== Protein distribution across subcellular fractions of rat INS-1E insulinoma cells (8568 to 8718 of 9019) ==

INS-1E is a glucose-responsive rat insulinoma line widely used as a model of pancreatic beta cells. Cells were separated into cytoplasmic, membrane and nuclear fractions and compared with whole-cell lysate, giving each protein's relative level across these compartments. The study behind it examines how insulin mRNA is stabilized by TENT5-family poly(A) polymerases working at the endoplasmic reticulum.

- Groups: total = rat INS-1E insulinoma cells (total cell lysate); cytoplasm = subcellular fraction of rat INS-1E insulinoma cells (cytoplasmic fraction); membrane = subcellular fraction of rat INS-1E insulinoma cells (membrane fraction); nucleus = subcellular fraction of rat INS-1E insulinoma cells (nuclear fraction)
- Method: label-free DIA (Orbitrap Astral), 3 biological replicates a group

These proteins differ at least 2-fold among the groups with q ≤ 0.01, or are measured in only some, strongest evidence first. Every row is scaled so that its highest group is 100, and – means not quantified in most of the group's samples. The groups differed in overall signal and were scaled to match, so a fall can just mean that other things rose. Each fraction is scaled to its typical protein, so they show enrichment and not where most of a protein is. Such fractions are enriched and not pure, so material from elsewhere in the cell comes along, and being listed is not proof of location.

Gene name,total,cytoplasm,membrane,nucleus
Zbtb22,46,47,100,53
Ncor2,63,48,100,52
Mgat4b,47,–,100,71
Crhr1,48,–,100,39
Tom1l2,57,79,47,100
Baiap2,55,45,67,100
Dhx57,56,43,100,59
Ext1,45,–,95,100
Samd8,43,–,100,50
Mfsd13a,47,–,100,32
Fggy,43,100,–,–
Fbxw7,43,–,65,100
Ropn1l,50,100,37,58
Slc4a4,51,–,100,98
Atp6v1f,41,62,100,79
Gxylt2,43,–,100,83
Slc46a1,35,–,56,100
Stx17,81,41,100,42
Csgalnact2,47,–,100,51
Snapc1,63,35,96,100
Frmd5,46,–,81,100
Ric1,79,96,100,46
Nr2c2ap,43,100,–,–
Sat2,45,100,–,–
Lrp10,36,–,100,48
Kyat3,34,100,–,–
Zbtb39,44,–,88,100
Rps20l3,47,43,64,100
Hdac10,42,100,–,–
Polr3d,100,96,75,44
Ccnb1,68,92,100,47
Gramd1c,49,–,100,84
Fam167a,59,100,45,–
Pex5l,59,75,100,48
Gabbr2,49,–,86,100
Fbxw2,46,100,–,–
Tlk1,80,100,99,40
Fras1,46,–,100,71
Extl2,37,–,91,100
Lrrn2,44,–,100,84
ENSRNOG00000063280,59,48,59,100
Fam117b,40,100,–,–
Nsg2,49,–,100,46
Phkg2,43,100,–,–
Asb8,31,100,–,–
Lrp12,42,–,100,59
Vps37d,35,–,100,59
Syt3,47,–,100,41
Ssu72,76,65,100,35
Pa2g4,63,100,82,49
Lingo3,60,–,100,40
Sdccag8,43,66,–,100
Dolpp1,53,–,100,35
Bpifa2f,81,–,100,35
Hapstr1,35,100,–,–
Gata6,47,–,80,100
Plxna3,59,–,100,44
Aloxe3,37,100,–,–
Gal3st1,31,–,72,100
Mknk2,31,100,–,–
Arl13b,46,–,100,54
Fam110b,50,100,38,48
Prkaca,46,58,67,100
Mrpl51,64,–,100,47
Asf1b,45,100,–,–
Ppp1r26,35,–,64,100
Adat3,44,100,–,–
Olfml1,44,–,60,100
Gpbp1l2,75,46,100,82
Trappc1,52,100,48,68
Epha1,52,45,79,100
Snapc2,44,41,92,100
Nid2,32,–,–,100
Crebzf,52,–,100,41
Cby1,38,100,31,34
Aven,77,66,100,42
Sco2,46,–,100,90
Zdhhc4,43,–,100,–
Cracdl,70,83,100,43
Fbn2,46,–,100,64
Senp8,45,100,–,–
Grik3,57,–,100,44
Abhd4,100,55,72,32
Asphd1,42,–,100,48
Hectd4,52,52,100,49
Rsad1,50,–,100,50
Map4k3,88,96,100,46
Phka2,43,100,–,–
Gsdmd,38,100,–,–
Cables2,37,–,64,100
Zfp90,36,39,41,100
Kif1b,57,100,46,66
Atl1,44,–,100,–
Pold4,100,83,50,–
Ppp1r15b,45,–,100,75
Eef1akmt1,44,100,–,–
Eapp,57,50,98,100
Tmem74b,34,–,100,–
Wfikkn1,89,100,42,63
Ago2,55,65,47,100
Tor4a,40,–,58,100
Sp1,80,86,100,44
Pabpc1l2b,51,78,43,100
Isoc2,56,–,100,42
Snx11,72,100,40,46
Ell,55,49,48,100
Bcl9l,37,100,38,–
Smim8,44,–,100,–
Ndfip1,41,–,100,56
Atf4,31,–,100,71
Nhsl2,52,46,83,100
Pnpla4,42,–,100,–
B4galt4,47,–,100,55
Ttc39b,94,100,91,46
Mfsd8,45,–,100,82
Tmem151b,41,–,100,59
Manea,64,46,100,52
Slc16a14,47,–,100,43
Diaph3,74,35,100,45
Kctd16,61,100,47,93
Phldb3,60,100,36,48
Grin1,47,–,100,55
Rfc2,58,46,100,65
Astn1,49,–,100,65
Prkacb,46,54,59,100
Cacng4,46,–,100,56
Atpaf1,85,49,100,42
Rdh10,43,–,100,48
Kdelr3,42,–,100,45
Mgat5b,47,–,68,100
Mpg,45,–,100,64
Slc7a6,46,–,57,100
Rab40b,37,68,37,100
Cln3,49,–,100,40
Fbxo31,46,100,–,–
Nufip1,49,45,74,100
Ankrd49,39,100,–,–
Slc35e2b,39,–,100,–
Ift43,37,–,100,–
Usp29,93,71,100,43
Prelid3a,50,–,100,40
Inhbb,42,–,100,68
Tubg2,38,100,74,60
Socs4,31,100,–,–
Nap1l3,77,100,49,55
Tubd1,80,81,100,45
Rab6b,100,39,57,80
Pcgf3,57,43,72,100
Prkn,45,100,–,–
Rpl36,41,36,55,100
Tmem184c,42,–,100,52